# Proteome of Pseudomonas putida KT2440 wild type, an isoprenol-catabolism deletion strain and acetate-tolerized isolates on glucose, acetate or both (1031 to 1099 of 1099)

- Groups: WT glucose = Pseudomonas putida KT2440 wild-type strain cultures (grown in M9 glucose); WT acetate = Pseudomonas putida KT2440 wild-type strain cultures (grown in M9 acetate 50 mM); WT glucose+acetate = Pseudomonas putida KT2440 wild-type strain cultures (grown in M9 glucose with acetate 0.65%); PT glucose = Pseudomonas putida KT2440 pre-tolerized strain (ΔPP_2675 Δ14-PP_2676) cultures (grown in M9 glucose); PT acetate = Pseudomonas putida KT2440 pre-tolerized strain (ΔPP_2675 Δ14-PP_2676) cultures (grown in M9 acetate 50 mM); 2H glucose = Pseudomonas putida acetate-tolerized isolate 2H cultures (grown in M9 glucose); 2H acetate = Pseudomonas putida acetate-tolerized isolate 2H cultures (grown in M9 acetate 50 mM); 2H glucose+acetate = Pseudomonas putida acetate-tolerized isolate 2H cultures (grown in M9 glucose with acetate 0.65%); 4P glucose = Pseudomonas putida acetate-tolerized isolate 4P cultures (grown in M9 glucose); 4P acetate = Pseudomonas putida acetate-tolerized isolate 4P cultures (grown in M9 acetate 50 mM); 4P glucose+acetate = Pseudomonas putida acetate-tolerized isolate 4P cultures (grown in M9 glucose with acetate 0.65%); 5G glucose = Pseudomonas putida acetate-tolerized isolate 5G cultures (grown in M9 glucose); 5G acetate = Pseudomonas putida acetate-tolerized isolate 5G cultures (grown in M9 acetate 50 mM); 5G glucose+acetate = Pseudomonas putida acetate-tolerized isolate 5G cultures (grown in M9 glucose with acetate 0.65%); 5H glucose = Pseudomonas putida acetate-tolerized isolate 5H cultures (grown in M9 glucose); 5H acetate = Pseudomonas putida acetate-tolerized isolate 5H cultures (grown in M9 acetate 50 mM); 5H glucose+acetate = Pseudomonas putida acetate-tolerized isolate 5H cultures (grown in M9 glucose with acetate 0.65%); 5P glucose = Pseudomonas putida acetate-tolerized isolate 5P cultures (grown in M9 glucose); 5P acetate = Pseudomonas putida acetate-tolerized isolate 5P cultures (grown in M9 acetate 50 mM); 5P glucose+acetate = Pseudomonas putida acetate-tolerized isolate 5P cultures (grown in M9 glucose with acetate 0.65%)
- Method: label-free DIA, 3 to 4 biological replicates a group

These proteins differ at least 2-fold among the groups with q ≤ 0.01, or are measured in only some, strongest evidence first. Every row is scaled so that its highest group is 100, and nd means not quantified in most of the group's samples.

Symbol,Description,WT glucose,WT acetate,WT glucose+acetate,PT glucose,PT acetate,2H glucose,2H acetate,2H glucose+acetate,4P glucose,4P acetate,4P glucose+acetate,5G glucose,5G acetate,5G glucose+acetate,5H glucose,5H acetate,5H glucose+acetate,5P glucose,5P acetate,5P glucose+acetate
bioH,Biotin biosynthesis protein BioH,64,44,29,100,37,96,47,51,98,50,70,68,54,54,90,51,59,86,33,56
PP_1510,"Carboxyvinyl-carboxyphosphonate phosphorylmutase, putative",39,85,50,62,100,53,60,72,38,67,69,48,52,78,48,84,67,43,65,76
metG,Methionine--tRNA ligase,83,80,88,92,77,95,75,62,100,84,75,82,71,45,77,86,51,94,81,70
rmd,Oxidoreductase Rmd,74,55,69,76,62,82,30,63,76,64,97,76,52,100,78,61,97,86,71,94
PP_0139,"Lipoprotein, putative",44,94,55,70,97,40,63,69,60,48,68,39,47,71,54,46,95,55,75,100
xthA,Exodeoxyribonuclease III,89,45,90,65,52,66,64,100,51,62,92,88,92,96,75,95,96,85,71,100
sspA,Stringent starvation protein A,68,28,44,65,80,62,68,66,71,100,70,69,59,73,81,55,69,71,91,83
hslO,33 kDa chaperonin,100,69,83,78,42,84,75,76,78,77,62,86,85,74,88,64,69,82,68,72
PP_0088,Luciferase-like monooxygenase,85,70,100,100,76,70,62,65,63,78,90,72,40,46,59,48,62,75,84,58
acdA,Acyl-CoA dehydrogenase,71,97,57,61,100,74,88,61,91,92,48,77,100,63,77,93,57,70,100,52
PP_0855,Ancillary SecYEG translocon subunit,100,83,93,79,78,89,74,76,100,83,77,90,65,76,87,40,53,84,81,53
ftsK,DNA translocase FtsK,50,40,67,75,84,86,74,66,100,75,72,77,58,67,59,83,42,92,42,61
hsdM,"Type I restriction-modification system, M subunit",84,70,86,75,59,79,88,72,100,76,61,90,68,49,96,75,44,86,75,57
dut,Deoxyuridine 5'-triphosphate nucleotidohydrolase,100,61,95,93,42,92,48,56,56,53,43,76,77,58,95,36,42,88,65,62
dppD,"Dipeptide ABC transporter, ATP-binding protein",74,91,74,68,100,42,67,80,75,83,81,95,83,91,89,66,93,84,71,76
folP,Dihydropteroate synthase,85,47,80,88,58,83,68,64,81,63,65,75,47,62,94,43,73,100,32,81
PP_3140,"Glycosyl transferase, group 2 family protein",35,70,62,46,100,nd,72,61,49,52,59,45,41,64,48,50,55,50,66,92
PP_0500,dTDP-4-rhamnose reductase-related protein,54,100,31,31,67,45,90,39,42,52,57,45,64,36,46,57,55,48,54,63
tsaC,Threonylcarbamoyl-AMP synthase,80,74,73,83,100,77,47,45,96,44,48,68,39,43,71,42,66,86,46,41
dacB,D-alanyl-D-alanine carboxypeptidase,37,94,66,65,91,63,91,91,52,84,94,85,91,100,85,78,96,58,92,96
ftsE,"Cell division ABC transporter, ATP-binding protein FtsE",54,51,61,40,76,35,47,44,60,30,62,63,72,64,83,50,100,46,45,73
bioA,Adenosylmethionine-8-amino-7-oxononanoate aminotransferase,30,76,45,61,70,41,76,58,41,57,64,32,55,68,31,67,100,34,73,61
PP_5090,Cell division protein,61,60,63,64,33,90,83,83,82,85,92,85,58,56,100,73,76,84,68,98
PP_4594,"Cystathionine gamma-synthase, putative",41,98,53,63,82,62,100,64,58,86,53,44,43,62,51,49,54,45,94,64
PP_1373,Low-affinity inorganic phosphate transporter,58,61,63,46,43,75,70,49,89,69,58,74,80,47,67,100,52,69,76,46
fur,Transcriptional regulator Fur,91,100,65,74,86,53,80,67,46,76,71,72,85,76,72,69,72,64,75,76
PP_2356,"Phytochrome family protein, putative",44,70,63,67,100,38,57,79,46,74,93,57,52,94,62,90,98,73,65,99
potF-1,"Putrescine ABC transporter, periplasmic putrescine-binding protein",89,58,54,83,82,99,45,64,100,41,62,96,81,64,89,70,74,79,58,76
pet18,Aminopyrimidine aminohydrolase,69,51,66,73,48,82,69,64,37,57,65,85,75,96,73,82,100,59,73,71
rimP,Ribosome maturation factor RimP,85,46,78,74,50,100,47,65,90,44,46,74,52,62,79,46,60,79,40,49
PP_5392,Beta-propeller fold lactonase family protein,61,40,47,62,48,60,45,71,60,61,60,59,77,86,66,86,78,58,58,100
prc,Tail-specific protease prc,61,47,60,100,99,77,98,81,67,69,78,78,84,83,56,72,69,84,100,94
selD,"Selenide, water dikinase",56,83,74,43,98,31,65,63,73,73,78,48,90,100,54,90,100,43,37,61
PP_1261,D-isomer specific 2-hydroxyacid dehydrogenase family protein,62,68,90,98,99,67,59,79,63,91,73,45,87,69,75,94,96,63,90,100
folK-2,2-amino-4-hydroxy-6-hydroxymethyldihydropteridine pyrophosphokinase,50,37,34,86,33,83,nd,41,66,50,40,100,36,64,87,nd,35,81,nd,41
PP_3104,Uncharacterized protein,70,55,62,63,43,97,66,52,85,60,50,95,77,42,100,63,42,72,88,54
PP_1598,Zinc metalloprotease,41,100,58,54,83,51,90,94,52,84,45,74,78,89,43,87,51,84,85,55
PP_5112,"Zinc protease, putative",71,78,100,65,73,72,79,98,46,81,80,66,80,89,59,66,99,53,92,93
PP_3509,Glyoxalase family protein,60,76,48,100,77,59,64,85,44,59,76,56,51,95,48,47,78,46,51,60
PP_2476,"Alcohol dehydrogenase, zinc-containing",89,56,100,69,47,66,76,82,79,80,76,79,80,79,77,76,60,82,73,77
PP_1865,"ISPpu8, transposase",66,73,53,45,45,50,95,78,55,95,88,88,95,83,92,93,98,69,77,100
cobI,Precorrin-2 C20-methyltransferase,100,38,78,70,39,73,81,63,91,63,66,73,57,59,86,35,46,81,85,51
tolR,Biopolymer transport protein TolR,64,78,76,52,56,83,67,56,100,66,48,80,63,54,67,66,52,92,69,48
hemF,Oxygen-dependent coproporphyrinogen-III oxidase,100,69,84,62,55,83,99,70,59,91,85,81,82,41,95,80,60,69,90,73
parC,DNA topoisomerase 4 subunit A,76,63,83,69,61,78,72,77,100,69,59,70,63,54,66,77,55,71,62,49
PP_4197,"Transcriptional regulator, GntR family",96,68,55,46,38,60,46,38,100,80,38,84,48,37,64,48,39,77,51,35
PP_1475,CAIB/BAIF family protein,59,66,65,77,98,65,56,76,50,58,66,59,77,100,38,43,59,51,81,89
tolQ,Biopolymer transport protein TolQ,63,100,72,41,55,45,100,76,41,97,76,74,81,55,61,88,75,57,81,75
PP_2432,Oxygen-insensitive NAD(P)H nitroreductase,62,100,81,64,76,70,76,60,64,91,80,43,50,77,49,64,84,64,87,63
glxR,2-hydroxy-3-oxopropionate reductase,61,67,59,72,100,69,76,54,76,81,38,73,66,43,76,67,65,68,70,64
PP_1134,FAD-dependent protein C-terminal domain-containing protein,77,55,86,74,55,68,59,58,100,72,67,80,56,66,78,38,55,62,67,58
PP_0423,BPL/LPL catalytic domain-containing protein,96,nd,90,76,45,91,75,65,84,75,59,86,76,67,100,73,57,92,73,73
PP_4285,5-hydroxyisourate hydrolase,48,55,56,77,77,52,76,56,54,80,48,60,99,59,57,87,62,45,100,48
PP_1756,DUF2059 domain-containing protein,79,56,42,90,59,55,79,82,49,61,64,50,85,82,65,94,100,58,59,75
cdsA,Phosphatidate cytidylyltransferase,54,38,91,55,67,73,81,80,73,81,76,69,89,87,75,100,77,67,64,71
PP_3406,"Acetyltransferase, GNAT family",95,39,81,89,42,92,61,70,71,63,81,89,84,80,82,59,98,100,45,88
glmU,Bifunctional protein GlmU,75,74,84,75,84,72,71,63,100,65,48,64,62,64,60,55,55,71,64,49
mnmG,tRNA uridine 5-carboxymethylaminomethyl modification enzyme MnmG,72,61,74,91,51,60,73,79,100,61,68,74,42,42,62,80,40,72,65,62
PP_5235,Ubiquinone biosynthesis accessory factor UbiK,89,95,40,63,60,43,59,55,51,49,39,84,39,75,100,45,60,48,55,40
PP_3649,"Transcriptional regulator, GntR family",86,94,83,77,78,58,86,82,45,84,77,82,100,75,71,81,90,67,67,95
PP_2132,Universal stress protein,91,45,52,91,69,52,67,53,74,64,86,78,70,92,57,70,100,62,55,84
ttg2B,"Toluene tolerance ABC efflux transporter, permease",73,75,75,60,66,76,84,85,100,80,73,76,86,64,70,92,64,88,74,46
dapD,"2,3,4,5-tetrahydropyridine-2,6-dicarboxylate N-succinyltransferase",65,81,99,64,65,59,84,65,100,85,70,62,81,52,63,81,74,65,60,47
PP_0759,Peptidase M48 domain-containing protein,71,43,49,93,68,80,87,84,91,77,79,81,100,78,87,97,78,82,76,68
aroC,Chorismate synthase,54,82,59,66,63,100,53,61,70,60,51,54,49,50,50,48,50,76,59,51
lpxD,UDP-3-O-acylglucosamine N-acyltransferase,63,76,78,80,100,56,78,67,87,93,72,48,68,60,45,76,47,80,75,51
ligA,DNA ligase,74,77,86,65,83,100,65,67,79,73,65,88,64,51,86,67,44,68,84,68
quiP,Acyl-homoserine lactone acylase QuiP,54,91,60,89,100,72,74,44,64,95,72,66,94,75,66,96,84,70,93,74
PP_1763,"Oxidoreductase, short chain dehydrogenase/reductase family",78,87,76,59,72,72,74,78,48,74,83,73,86,100,77,80,93,46,72,84